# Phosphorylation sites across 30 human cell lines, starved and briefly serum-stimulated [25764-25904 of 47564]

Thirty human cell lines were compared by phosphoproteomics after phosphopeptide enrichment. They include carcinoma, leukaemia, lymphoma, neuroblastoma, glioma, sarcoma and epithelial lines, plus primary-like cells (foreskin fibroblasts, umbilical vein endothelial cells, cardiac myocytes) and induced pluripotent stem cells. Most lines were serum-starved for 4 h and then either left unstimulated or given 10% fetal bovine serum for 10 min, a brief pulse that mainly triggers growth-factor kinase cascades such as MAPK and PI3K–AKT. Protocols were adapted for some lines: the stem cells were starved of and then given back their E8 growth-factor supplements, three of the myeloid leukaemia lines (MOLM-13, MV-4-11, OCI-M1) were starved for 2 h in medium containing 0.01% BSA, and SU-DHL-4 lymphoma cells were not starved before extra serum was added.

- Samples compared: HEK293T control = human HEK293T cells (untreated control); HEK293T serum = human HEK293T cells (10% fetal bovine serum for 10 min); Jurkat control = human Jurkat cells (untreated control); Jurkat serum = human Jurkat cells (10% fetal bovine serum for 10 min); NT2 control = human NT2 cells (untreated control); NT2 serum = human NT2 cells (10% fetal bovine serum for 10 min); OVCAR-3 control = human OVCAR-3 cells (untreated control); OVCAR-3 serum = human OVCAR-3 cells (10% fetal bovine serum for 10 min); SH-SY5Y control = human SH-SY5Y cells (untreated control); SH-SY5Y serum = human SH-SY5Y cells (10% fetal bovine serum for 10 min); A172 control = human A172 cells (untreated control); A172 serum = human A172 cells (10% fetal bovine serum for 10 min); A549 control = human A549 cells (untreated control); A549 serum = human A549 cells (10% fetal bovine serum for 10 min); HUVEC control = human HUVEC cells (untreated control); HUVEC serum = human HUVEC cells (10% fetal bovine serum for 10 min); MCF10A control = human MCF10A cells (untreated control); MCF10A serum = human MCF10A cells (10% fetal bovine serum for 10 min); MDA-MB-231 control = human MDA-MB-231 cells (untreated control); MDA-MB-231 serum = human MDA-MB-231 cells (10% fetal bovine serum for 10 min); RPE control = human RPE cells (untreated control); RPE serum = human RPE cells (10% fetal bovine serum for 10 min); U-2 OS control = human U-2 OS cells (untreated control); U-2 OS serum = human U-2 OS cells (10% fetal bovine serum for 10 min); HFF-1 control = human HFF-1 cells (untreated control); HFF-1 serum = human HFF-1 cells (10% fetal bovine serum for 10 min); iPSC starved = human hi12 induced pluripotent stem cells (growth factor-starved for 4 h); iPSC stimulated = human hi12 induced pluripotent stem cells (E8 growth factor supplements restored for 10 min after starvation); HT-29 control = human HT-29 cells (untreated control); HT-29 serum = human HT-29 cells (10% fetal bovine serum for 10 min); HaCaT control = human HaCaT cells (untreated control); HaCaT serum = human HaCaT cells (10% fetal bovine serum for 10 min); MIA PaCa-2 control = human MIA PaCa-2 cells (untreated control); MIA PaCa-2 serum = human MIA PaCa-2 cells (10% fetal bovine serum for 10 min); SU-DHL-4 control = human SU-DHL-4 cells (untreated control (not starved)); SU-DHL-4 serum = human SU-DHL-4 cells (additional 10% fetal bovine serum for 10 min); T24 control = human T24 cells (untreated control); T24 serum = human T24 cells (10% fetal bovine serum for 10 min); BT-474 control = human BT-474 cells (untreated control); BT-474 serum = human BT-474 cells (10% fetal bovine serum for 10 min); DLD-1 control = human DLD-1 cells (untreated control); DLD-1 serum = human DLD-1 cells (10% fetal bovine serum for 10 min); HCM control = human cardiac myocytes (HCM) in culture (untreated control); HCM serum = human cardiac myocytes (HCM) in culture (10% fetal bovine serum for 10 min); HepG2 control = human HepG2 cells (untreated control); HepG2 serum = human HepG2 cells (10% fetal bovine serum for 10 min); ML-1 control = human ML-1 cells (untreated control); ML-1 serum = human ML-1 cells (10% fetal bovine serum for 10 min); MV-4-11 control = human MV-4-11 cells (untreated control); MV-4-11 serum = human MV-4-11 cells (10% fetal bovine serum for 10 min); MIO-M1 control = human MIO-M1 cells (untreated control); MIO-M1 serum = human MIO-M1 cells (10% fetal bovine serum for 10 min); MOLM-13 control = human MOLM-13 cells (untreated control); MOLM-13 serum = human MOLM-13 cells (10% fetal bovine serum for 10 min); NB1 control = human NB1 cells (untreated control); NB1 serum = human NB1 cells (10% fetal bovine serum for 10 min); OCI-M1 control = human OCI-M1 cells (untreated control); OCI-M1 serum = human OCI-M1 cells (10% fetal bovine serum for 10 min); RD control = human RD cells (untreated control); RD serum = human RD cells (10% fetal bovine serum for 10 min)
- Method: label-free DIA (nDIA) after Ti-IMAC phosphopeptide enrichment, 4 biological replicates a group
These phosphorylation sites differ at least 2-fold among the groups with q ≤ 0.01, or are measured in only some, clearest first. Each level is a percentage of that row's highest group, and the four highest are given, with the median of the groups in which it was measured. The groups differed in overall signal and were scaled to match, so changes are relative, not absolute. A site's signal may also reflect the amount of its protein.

Histone-lysine N-methyltransferase 2D (KMT2D S3199) [O14686]: HT-29 control (100), MV-4-11 serum (91), MIA PaCa-2 serum (89), HT-29 serum (86), median of 60 (43); E3 SUMO-protein ligase RanBP2 (RANBP2 S1773) [P49792]: HepG2 serum (100), DLD-1 serum (80), MIA PaCa-2 serum (52), A549 serum (49), median of 38 (13); Elongation factor 2 (EEF2 T435) [P13639]: MIA PaCa-2 serum (100), MIA PaCa-2 control (91), DLD-1 serum (66), HEK293T serum (64), median of 60 (35); Transcription factor GATA-6 (GATA6 S377) [Q92908]: DLD-1 serum (100), DLD-1 control (87), HCM control (35), HCM serum (21), median of 12 (8); Heat shock factor protein 1 (HSF1 S344) [Q00613]: ML-1 serum (100), A549 serum (54), MCF10A serum (47), U-2 OS serum (45), median of 24 (19); Signal recognition particle subunit SRP72 (SRP72 S448) [O76094]: HepG2 serum (100), HEK293T control (95), HepG2 control (77), Jurkat control (57), median of 12 (32); Transcription intermediary factor 1-beta (TRIM28 S14) [Q13263]: ML-1 control (100), DLD-1 serum (98), HT-29 control (98), ML-1 serum (85), median of 10 (70); Serine/arginine repetitive matrix protein 2 (SRRM2 S2209) [Q9UQ35]: MOLM-13 serum (100), MIO-M1 serum (89), SU-DHL-4 serum (77), DLD-1 control (74), median of 20 (40); Pleckstrin homology-like domain family B member 2 (PHLDB2 S387) [Q86SQ0]: U-2 OS control (100), DLD-1 control (78), U-2 OS serum (60), RPE serum (49), median of 28 (19); Mediator of DNA damage checkpoint protein 1 (MDC1 S329) [Q14676]: Jurkat serum (100), OCI-M1 serum (79), MOLM-13 control (76), Jurkat control (75), median of 20 (21); Oncostatin-M-specific receptor subunit beta (OSMR Y837) [Q99650]: HCM control (100), HCM serum (81), HFF-1 control (13), HepG2 control (10), median of 10 (5); Tax1-binding protein 1 (TAX1BP1 S240) [Q86VP1]: DLD-1 serum (100), DLD-1 control (96), NB1 serum (53), HCM control (53), median of 10 (41); SH3-containing GRB2-like protein 3-interacting protein 1 (SGIP1 T180) [Q9BQI5]: HFF-1 control (100), HFF-1 serum (46), SH-SY5Y control (33), ML-1 control (28), median of 14 (10); Telomeric repeat-binding factor 2 (TERF2 S365) [Q15554]: SU-DHL-4 control (100), HEK293T serum (95), HEK293T control (95), SU-DHL-4 serum (81), median of 60 (48); Lysine-specific demethylase PHF2 (PHF2 S640) [O75151]: T24 control (100), T24 serum (57), HaCaT control (55), NB1 control (53), median of 24 (16); Heterochromatin protein 1-binding protein 3 (HP1BP3 Y379) [Q5SSJ5]: HFF-1 control (100), HFF-1 serum (70), BT-474 control (35), BT-474 serum (31), median of 24 (12); BAG family molecular chaperone regulator 4 (BAG4 S289) [O95429]: MOLM-13 control (100), MOLM-13 serum (92), MV-4-11 serum (76), iPSC stimulated (68), median of 12 (47); Serine/threonine-protein kinase greatwall (MASTL S878) [Q96GX5]: OCI-M1 control (100), OCI-M1 serum (95), Jurkat serum (78), Jurkat control (74), median of 36 (15); RNA-binding protein 14 (RBM14 S582) [Q96PK6]: HT-29 serum (100), SU-DHL-4 serum (83), SU-DHL-4 control (74), A549 serum (62), median of 48 (18); Unconventional myosin-XVIIIa (MYO18A S160) [Q92614]: A172 serum (100), A172 control (97), MIA PaCa-2 control (58), A549 control (49), median of 36 (14); Ribosomal protein S6 kinase alpha-4 (RPS6KA4 S634) [O75676]: HepG2 control (100), HepG2 serum (98), MIA PaCa-2 control (68), MCF10A serum (46), median of 14 (13); Leucine-rich repeat and WD repeat-containing protein 1 (LRWD1 S251) [Q9UFC0]: HepG2 serum (100), HepG2 control (90), HT-29 serum (79), SU-DHL-4 control (75), median of 60 (41); Rho guanine nucleotide exchange factor 18 (ARHGEF18 S1291) [Q6ZSZ5]: MV-4-11 control (100), MV-4-11 serum (94), MOLM-13 serum (77), MOLM-13 control (77), median of 60 (31).
Pleckstrin homology domain-containing family O member 2 (PLEKHO2 S164) [Q8TD55]: HFF-1 serum (100), HUVEC serum (19), HUVEC control (17), OVCAR-3 control (6), median of 14 (4); ATP-dependent RNA helicase DDX51 (DDX51 S83) [Q8N8A6]: Jurkat control (100), Jurkat serum (85), MIA PaCa-2 serum (82), MIA PaCa-2 control (82), median of 60 (40); Cullin-4B (CUL4B S146) [Q13620]: HUVEC control (100), HUVEC serum (100), MDA-MB-231 serum (75), RPE serum (74), median of 60 (32); Methylcytosine dioxygenase TET3 (TET3 S1445) [O43151]: BT-474 control (100), BT-474 serum (76), NB1 serum (59), NB1 control (58), median of 6 (58); Prominin-1 (PROM1 S863) [O43490]: NT2 serum (100), NT2 control (87), iPSC stimulated (51), iPSC starved (50), median of 8 (21); Nuclear pore complex protein Nup214 (NUP214 T1134) [P35658]: OVCAR-3 control (100), RD serum (75), OVCAR-3 serum (74), BT-474 serum (67), median of 24 (35); RNA-binding protein 12B (RBM12B T100) [Q8IXT5]: OCI-M1 control (100), OCI-M1 serum (94), SH-SY5Y control (46), U-2 OS serum (46), median of 14 (39); Ubiquitin carboxyl-terminal hydrolase 36 (USP36 S640) [Q9P275]: SU-DHL-4 control (100), SU-DHL-4 serum (79), MOLM-13 control (70), Jurkat serum (57), median of 24 (30); Serine/arginine-rich splicing factor 11 (SRSF11 S209) [Q05519]: MCF10A serum (100), NT2 control (74), HCM serum (62), RPE serum (54), median of 30 (34); R3H domain-containing protein 1 (R3HDM1 S888) [Q15032]: RD control (100), RD serum (68), HCM control (45), NB1 control (42), median of 8 (14); Splicing factor 45 (RBM17 T71) [Q96I25]: HepG2 serum (100), HepG2 control (92), SU-DHL-4 control (90), MV-4-11 serum (88), median of 60 (35); Nuclear factor of activated T-cells, cytoplasmic 2 (NFATC2 S247) [Q13469]: NB1 serum (100), NB1 control (85), RD control (60), OCI-M1 control (59), median of 22 (50); SH3 and PX domain-containing protein 2B (SH3PXD2B S770) [A1X283]: SH-SY5Y control (100), SH-SY5Y serum (75), HEK293T control (42), HEK293T serum (31), median of 16 (7); Sal-like protein 3 (SALL3 S1177) [Q9BXA9]: NT2 control (100), NT2 serum (95), iPSC stimulated (69), iPSC starved (55), median of 6 (55); Phosphatidylinositol 4-kinase type 2-alpha (PI4K2A T330) [Q9BTU6]: SU-DHL-4 serum (100), U-2 OS control (18), SU-DHL-4 control (14), Jurkat serum (12), median of 12 (7); Transcription factor AP-4 (TFAP4 S124) [Q01664]: MV-4-11 serum (100), MV-4-11 control (98), SH-SY5Y control (95), SH-SY5Y serum (86), median of 60 (44); Adhesion G protein-coupled receptor A2 (ADGRA2 S987) [Q96PE1]: HFF-1 control (100), MV-4-11 control (88), MV-4-11 serum (86), HFF-1 serum (75), median of 18 (7); Dual specificity tyrosine-phosphorylation-regulated kinase 1A (DYRK1A S555) [Q13627]: RPE control (100), MV-4-11 serum (97), HCM control (85), HepG2 serum (85), median of 60 (38); DnaJ homolog subfamily C member 1 (DNAJC1 S492) [Q96KC8]: MOLM-13 control (100), MOLM-13 serum (97), MCF10A control (42), A172 serum (30), median of 34 (18); Discoidin, CUB and LCCL domain-containing protein 1 (DCBLD1 Y652) [Q8N8Z6]: HepG2 serum (100), HepG2 control (74), A172 control (67), RD control (66), median of 8 (55); Nuclear pore complex protein Nup133 (NUP133 S1133) [Q8WUM0]: HUVEC control (100), HFF-1 control (100), HEK293T serum (92), HEK293T control (90), median of 60 (36); Holliday junction recognition protein (HJURP S412) [Q8NCD3]: Jurkat serum (100), NT2 control (93), A549 control (93), Jurkat control (86), median of 32 (47); SPATS2-like protein (SPATS2L T365) [Q9NUQ6]: RD control (100), RD serum (100), HCM control (35), HCM serum (31), median of 22 (7).
Protein virilizer homolog (VIRMA S173) [Q69YN4]: SU-DHL-4 control (100), SU-DHL-4 serum (91), SH-SY5Y control (71), MOLM-13 serum (70), median of 60 (34); E3 ubiquitin-protein ligase NEDD4-like (NEDD4L S340) [Q96PU5]: HT-29 serum (100), DLD-1 serum (78), HT-29 control (22), MCF10A serum (20), median of 10 (6); Transcription initiation factor TFIID subunit 1 (TAF1 S1173) [P21675]: HEK293T serum (100), DLD-1 control (82), HEK293T control (54), RD control (54), median of 10 (39); Serine/arginine repetitive matrix protein 1 (SRRM1 S795) [Q8IYB3]: OVCAR-3 control (100), Jurkat control (69), SU-DHL-4 control (45), OVCAR-3 serum (42), median of 14 (12); Suppressor of SWI4 1 homolog (PPAN S359) [Q9NQ55]: Jurkat serum (100), Jurkat control (99), HEK293T control (61), HEK293T serum (59), median of 60 (28); La-related protein 1 (LARP1 S774) [Q6PKG0]: MCF10A control (100), HT-29 control (76), MCF10A serum (72), Jurkat control (65), median of 60 (39); Zinc finger protein 428 (ZNF428 S99) [Q96B54]: Jurkat control (100), Jurkat serum (90), RD control (62), NB1 control (54), median of 26 (14); Rab GDP dissociation inhibitor beta (GDI2 S61) [P50395]: RPE serum (100), OCI-M1 control (98), RPE control (93), OCI-M1 serum (92), median of 60 (54); Sine oculis-binding protein homolog (SOBP S583) [A7XYQ1]: NB1 control (100), NB1 serum (96), HCM control (85), SU-DHL-4 serum (80), median of 18 (7); Nucleoporin NUP35 (NUP35 S15) [Q8NFH5]: MCF10A serum (100), MIA PaCa-2 control (24), NT2 control (23), HT-29 control (19), median of 14 (11); Dedicator of cytokinesis protein 8 (DOCK8 T29) [Q8NF50]: MV-4-11 control (100), MV-4-11 serum (53), MOLM-13 serum (28), MOLM-13 control (17), median of 8 (17); Paralemmin-1 (PALM S171) [O75781]: HCM control (100), HCM serum (54), ML-1 control (15), A172 control (13), median of 8 (4); Single-stranded DNA-binding protein 3 (SSBP3 S387) [Q9BWW4]: RD serum (100), U-2 OS serum (98), OCI-M1 control (86), OCI-M1 serum (80), median of 30 (13); Talin-2 (TLN2 S1032) [Q9Y4G6]: MIO-M1 control (100), MIO-M1 serum (47), RD control (43), RD serum (40), median of 16 (19); Krueppel-like factor 8 (KLF8 S48) [O95600]: MCF10A control (100), BT-474 control (98), HaCaT control (88), MCF10A serum (88), median of 6 (88); DNA-directed RNA polymerase III subunit RPC4 (POLR3D T59) [P05423]: OCI-M1 serum (100), OCI-M1 control (94), HEK293T serum (68), HEK293T control (66), median of 30 (27); E3 ubiquitin-protein ligase DTX1 (DTX1 S310) [Q86Y01]: SU-DHL-4 serum (100), SU-DHL-4 control (64), SH-SY5Y serum (17), SH-SY5Y control (15), median of 10 (4); Cyclin-K (CCNK S9) [O75909]: SU-DHL-4 serum (100), SU-DHL-4 control (98), BT-474 serum (86), BT-474 control (81), median of 60 (40); Serine/threonine-protein kinase 11-interacting protein (STK11IP S599) [Q8N1F8]: MCF10A serum (100), MCF10A control (100), A172 control (88), SU-DHL-4 control (79), median of 60 (27); Nucleolin (NCL S496) [P19338]: MOLM-13 control (100), MV-4-11 serum (95), MOLM-13 serum (90), MIA PaCa-2 control (65), median of 12 (50); Aflatoxin B1 aldehyde reductase member 2 (AKR7A2 S40) [O43488]: MV-4-11 serum (100), MV-4-11 control (92), Jurkat control (18), Jurkat serum (12), median of 6 (12); Nascent polypeptide-associated complex subunit alpha, muscle-specific form (NACA T1311) [E9PAV3]: RD serum (100), RD control (98), MOLM-13 serum (2), MOLM-13 control (1); Retinoblastoma-binding protein 5 (RBBP5 S211) [Q15291]: ML-1 control (100), ML-1 serum (74), MCF10A serum (41), MCF10A control (41), median of 12 (6).
Zinc finger C3HC-type protein 1 (ZC3HC1 S62) [Q86WB0]: HEK293T control (100), HEK293T serum (96), NT2 control (82), A549 control (82), median of 60 (50); Protein furry homolog-like (FRYL S889) [O94915]: Jurkat control (100), Jurkat serum (80), RD control (57), SU-DHL-4 serum (55), median of 34 (19); Membrane-associated phosphatidylinositol transfer protein 1 (PITPNM1 S509) [O00562]: MV-4-11 control (100), MV-4-11 serum (92), T24 control (63), T24 serum (36), median of 16 (16); Serine/arginine repetitive matrix protein 2 (SRRM2 S1693) [Q9UQ35]: SU-DHL-4 control (100), NT2 control (94), HEK293T control (85), SH-SY5Y control (75), median of 16 (13); Cas scaffolding protein family member 4 (CASS4 S249) [Q9NQ75]: RD serum (100), RD control (79), OCI-M1 serum (15), MV-4-11 serum (10), median of 8 (10); Amyloid beta precursor like protein 2 (APLP2 Y757) [Q06481]: HCM control (100), HepG2 control (81), HCM serum (69), HepG2 serum (48), median of 12 (13); GRIP and coiled-coil domain-containing protein 2 (GCC2 S1483) [Q8IWJ2]: T24 control (100), HT-29 control (88), HT-29 serum (75), OVCAR-3 control (74), median of 60 (28); Low-density lipoprotein receptor-related protein 12 (LRP12 S755) [Q9Y561]: ML-1 control (100), ML-1 serum (94), MIO-M1 control (87), MIO-M1 serum (61), median of 28 (20); PHD and RING finger domain-containing protein 1 (PHRF1 S1324) [Q9P1Y6]: RD serum (100), RD control (62), OVCAR-3 serum (43), MCF10A serum (41), median of 6 (41); E3 SUMO-protein ligase RanBP2 (RANBP2 S1819) [P49792]: MIO-M1 serum (100), MV-4-11 serum (71), ML-1 control (59), RPE serum (43), median of 16 (15); DNA endonuclease RBBP8 (RBBP8 S889) [Q99708]: HaCaT control (100), BT-474 control (62), T24 control (56), OVCAR-3 control (49), median of 22 (25); Pleckstrin homology domain-containing family N member 1 (PLEKHN1 S497) [Q494U1]: U-2 OS serum (100), MIA PaCa-2 control (48), RPE serum (38), OVCAR-3 serum (31), median of 16 (17); Protein FAM83H (FAM83H S974) [Q6ZRV2]: BT-474 serum (100), BT-474 control (87), OVCAR-3 serum (30), DLD-1 serum (17), median of 18 (6); Phosphatidylinositol-binding clathrin assembly protein (PICALM T301) [Q13492]: HCM serum (100), HCM control (87), MCF10A serum (84), HFF-1 serum (39), median of 18 (9); RIPOR family member 3 (RIPOR3 S64) [Q96MK2]: T24 control (100), T24 serum (94), HFF-1 control (48), HFF-1 serum (42), median of 14 (10); Inositol-trisphosphate 3-kinase B (ITPKB S447) [P27987]: SU-DHL-4 control (100), BT-474 serum (68), HUVEC control (61), BT-474 control (60), median of 10 (33); Heat shock protein HSP 90-beta (HSP90AB1 S532) [P08238]: NT2 control (100), BT-474 serum (83), MIA PaCa-2 control (74), HEK293T control (72), median of 40 (30); Bromodomain adjacent to zinc finger domain protein 2B (BAZ2B S728) [Q9UIF8]: MV-4-11 serum (100), MV-4-11 control (95), MOLM-13 control (91), MOLM-13 serum (86), median of 14 (28); Misshapen-like kinase 1 (MINK1 S916) [Q8N4C8]: HUVEC serum (100), HUVEC control (89), iPSC starved (50), A549 control (43), median of 34 (15); Thyroid hormone receptor-associated protein 3 (THRAP3 S310) [Q9Y2W1]: MCF10A control (100), HFF-1 control (92), HT-29 control (85), MIA PaCa-2 control (85), median of 60 (52); Endoplasmic reticulum chaperone BiP (HSPA5 T139) [P11021]: HFF-1 control (100), HepG2 serum (95), HFF-1 serum (89), HepG2 control (81), median of 24 (19); General transcription factor IIF subunit 1 (GTF2F1 T446) [P35269]: HaCaT serum (100), MV-4-11 serum (95), MV-4-11 control (94), HaCaT control (74), median of 60 (30); Coiled-coil domain-containing protein 85A (CCDC85A S301) [Q96PX6]: MIO-M1 control (100), HUVEC control (98), MIO-M1 serum (91), HUVEC serum (82), median of 18 (26).
Tyrosine-protein phosphatase non-receptor type 11 (PTPN11 T564) [Q06124]: OVCAR-3 serum (100), U-2 OS serum (55), MCF10A serum (44), Jurkat serum (30), median of 10 (6); Rho GTPase-activating protein 6 (ARHGAP6 S931) [O43182]: HCM serum (100), HCM control (93), HFF-1 serum (22), MIO-M1 serum (14), median of 8 (4); Epidermal growth factor receptor substrate 15-like 1 (EPS15L1 S108) [Q9UBC2]: HFF-1 control (100), HFF-1 serum (93), A172 serum (90), A172 control (78), median of 60 (39); Protein kinase C iota type (PRKCI T412) [P41743]: OVCAR-3 control (100), ML-1 control (86), OVCAR-3 serum (84), ML-1 serum (65), median of 60 (33); HAUS augmin-like complex subunit 6 (HAUS6 T823) [Q7Z4H7]: SH-SY5Y serum (100), SH-SY5Y control (98), HEK293T control (90), HEK293T serum (87), median of 24 (47); Alpha-protein kinase 3 (ALPK3 T1207) [Q96L96]: RD control (100), RD serum (94), HT-29 control (84), HT-29 serum (54), median of 10 (37); MSL complex subunit 3 (MSL3 T334) [Q8N5Y2]: BT-474 serum (100), NB1 serum (93), BT-474 control (90), NB1 control (80), median of 24 (9); Mitochondrial fission regulator 2 (MTFR2 S335) [Q6P444]: MOLM-13 serum (100), MOLM-13 control (98), MV-4-11 control (20), OCI-M1 control (16), median of 14 (12); Proliferation marker protein Ki-67 (MKI67 T588) [P46013]: OVCAR-3 control (100), OVCAR-3 serum (73), OCI-M1 control (21), HEK293T control (19), median of 32 (7); Ras GTPase-activating protein nGAP (RASAL2 S830) [Q9UJF2]: MIO-M1 control (100), RPE control (97), RPE serum (85), NB1 control (71), median of 46 (25); DNA replication licensing factor MCM5 (MCM5 S159) [P33992]: NT2 control (100), NT2 serum (72), SH-SY5Y serum (46), SH-SY5Y control (44), median of 18 (15); Ankyrin repeat domain-containing protein 10 (ANKRD10 S353) [Q9NXR5]: MV-4-11 serum (100), MV-4-11 control (79), HT-29 serum (70), Jurkat serum (65), median of 24 (30); Cytospin-A (SPECC1L S981) [Q69YQ0]: HUVEC control (100), HUVEC serum (83), HCM control (80), iPSC starved (75), median of 32 (34); Transcription factor E2F7 (E2F7 S856) [Q96AV8]: NT2 control (100), NT2 serum (85), SH-SY5Y control (46), SH-SY5Y serum (34), median of 16 (12); Atrophin-1 (ATN1 Y136) [P54259]: HCM serum (100), HCM control (75), HFF-1 control (46), HUVEC serum (40), median of 26 (9); tRNA (guanine(27)-N(2))-dimethyltransferase (TRMT1L S707) [Q7Z2T5]: DLD-1 serum (100), A549 serum (87), RD serum (74), DLD-1 control (68), median of 18 (40); Dual specificity calcium/calmodulin-dependent 3',5'-cyclic nucleotide phosphodiesterase 1C (PDE1C T463) [Q14123]: A172 control (100), A172 serum (94), MIO-M1 control (82), MIO-M1 serum (59), median of 10 (7); Palmitoyltransferase ZDHHC5 (ZDHHC5 S425) [Q9C0B5]: HFF-1 control (100), HaCaT control (87), A549 serum (84), A549 control (80), median of 60 (38); Serine/arginine repetitive matrix protein 2 (SRRM2 T9) [Q9UQ35]: iPSC starved (100), iPSC stimulated (97), DLD-1 control (97), BT-474 control (84), median of 32 (35); Myosin-IIIa (MYO3A S1212) [Q8NEV4]: NT2 serum (100), NT2 control (97), HEK293T serum (45), U-2 OS control (39), median of 10 (31); Epsin-3 (EPN3 S182) [Q9H201]: BT-474 control (100), BT-474 serum (94), OVCAR-3 control (20), OVCAR-3 serum (16), median of 10 (12); Phosphoinositide 3-kinase regulatory subunit 4 (PIK3R4 S931) [Q99570]: RPE control (100), RPE serum (85), NB1 control (17), NB1 serum (14), median of 14 (10); Filaggrin (FLG S3949) [P20930]: OVCAR-3 serum (100), OVCAR-3 control (96), HaCaT control (41), HaCaT serum (29), median of 6 (29).
ATP-dependent 6-phosphofructokinase, platelet type (PFKP S207) [Q01813]: HUVEC serum (100), HUVEC control (75), U-2 OS serum (2), U-2 OS control (<1); Rap1 GTPase-activating protein 1 (RAP1GAP T522) [P47736]: HT-29 serum (100), HT-29 control (96), A549 control (35), OVCAR-3 control (29), median of 16 (21); AT-rich interactive domain-containing protein 3A (ARID3A S81) [Q99856]: MOLM-13 control (100), MOLM-13 serum (95), MV-4-11 serum (76), NT2 serum (57), median of 20 (16); Arfaptin-1 (ARFIP1 S93) [P53367]: HT-29 control (100), HCM control (65), HT-29 serum (52), HCM serum (50), median of 16 (25); Ventricular zone-expressed PH domain-containing protein homolog 1 (VEPH1 S380) [Q14D04]: RPE serum (100), RPE control (87), HUVEC control (18), T24 serum (8), median of 8 (8); Fibroblast growth factor receptor 4 (FGFR4 Y754) [P22455]: HepG2 control (100), HepG2 serum (93), iPSC stimulated (39), BT-474 control (24), median of 10 (10); Serine/threonine-protein kinase MARK2 (MARK2 S486) [Q7KZI7]: HT-29 serum (100), HT-29 control (99), HaCaT control (74), MCF10A control (69), median of 60 (27); Pre-mRNA 3'-end-processing factor FIP1 (FIP1L1 S492) [Q6UN15]: Jurkat serum (100), Jurkat control (97), SU-DHL-4 serum (96), NT2 serum (82), median of 60 (61); Constitutive coactivator of PPAR-gamma-like protein 2 (FAM120C S1021) [Q9NX05]: RPE control (100), RPE serum (92), MIO-M1 serum (<1), MIO-M1 control (<1); TATA-binding protein-associated factor 2N (TAF15 S97) [Q92804]: U-2 OS serum (100), HT-29 serum (88), HT-29 control (86), HUVEC serum (84), median of 60 (35); Centrosomal protein of 85 kDa-like (CEP85L S15) [Q5SZL2]: Jurkat control (100), Jurkat serum (97), NB1 control (80), RD control (69), median of 30 (10); Protein PRRC2A (PRRC2A T1353) [P48634]: OCI-M1 control (100), iPSC stimulated (79), NB1 control (77), iPSC starved (76), median of 46 (27); Ankyrin repeat and SAM domain-containing protein 1A (ANKS1A S624) [Q92625]: Jurkat control (100), HaCaT control (66), DLD-1 control (55), DLD-1 serum (31), median of 10 (23); Chromodomain-helicase-DNA-binding protein 1-like (CHD1L S618) [Q86WJ1]: NB1 serum (100), HCM serum (76), HCM control (60), NB1 control (48), median of 20 (15); Phospholipid-transporting ATPase ID (ATP8B2 S1175) [P98198]: HFF-1 serum (100), HCM serum (96), HCM control (58), ML-1 serum (56), median of 16 (21); Ubiquitin carboxyl-terminal hydrolase 19 (USP19 S244) [O94966]: NT2 control (100), NT2 serum (95), SH-SY5Y control (85), MDA-MB-231 control (79), median of 60 (23); Serine/threonine-protein kinase Nek11 (NEK11 S387) [Q8NG66]: HFF-1 serum (100), HFF-1 control (100), MIO-M1 control (44), HEK293T control (44), median of 20 (15); SH2/SH3 adapter protein NCK1 (NCK1 S347) [P16333]: MCF10A control (100), MCF10A serum (86), MIO-M1 serum (19), SU-DHL-4 serum (15), median of 12 (8); Hematopoietic lineage cell-specific protein (HCLS1 T333) [P14317]: SU-DHL-4 control (100), SU-DHL-4 serum (64), MOLM-13 control (47), OCI-M1 control (29), median of 10 (17); Far upstream element-binding protein 1 (FUBP1 S630) [Q96AE4]: Jurkat control (100), Jurkat serum (97), iPSC starved (93), iPSC stimulated (87), median of 60 (34); Teashirt homolog 3 (TSHZ3 S636) [Q63HK5]: RD control (100), RD serum (87), iPSC stimulated (3), iPSC starved (3), median of 6 (3); PH and SEC7 domain-containing protein 1 (PSD S229) [A5PKW4]: ML-1 serum (100), MIO-M1 serum (58), ML-1 control (5), MIO-M1 control (<1); Runt-related transcription factor 3 (RUNX3 T231) [Q13761]: MV-4-11 serum (100), MV-4-11 control (90), ML-1 serum (27), U-2 OS serum (2), median of 6 (2).
Chromosome alignment-maintaining phosphoprotein 1 (CHAMP1 S468) [Q96JM3]: U-2 OS serum (100), ML-1 serum (83), BT-474 control (79), U-2 OS control (70), median of 18 (15); Vinculin (VCL T475) [P18206]: iPSC stimulated (100), RD control (89), HCM control (89), iPSC starved (80), median of 32 (20); Ras-related protein Rab-27A (RAB27A S206) [P51159]: SU-DHL-4 serum (100), SU-DHL-4 control (81), T24 control (69), HaCaT control (42), median of 16 (21).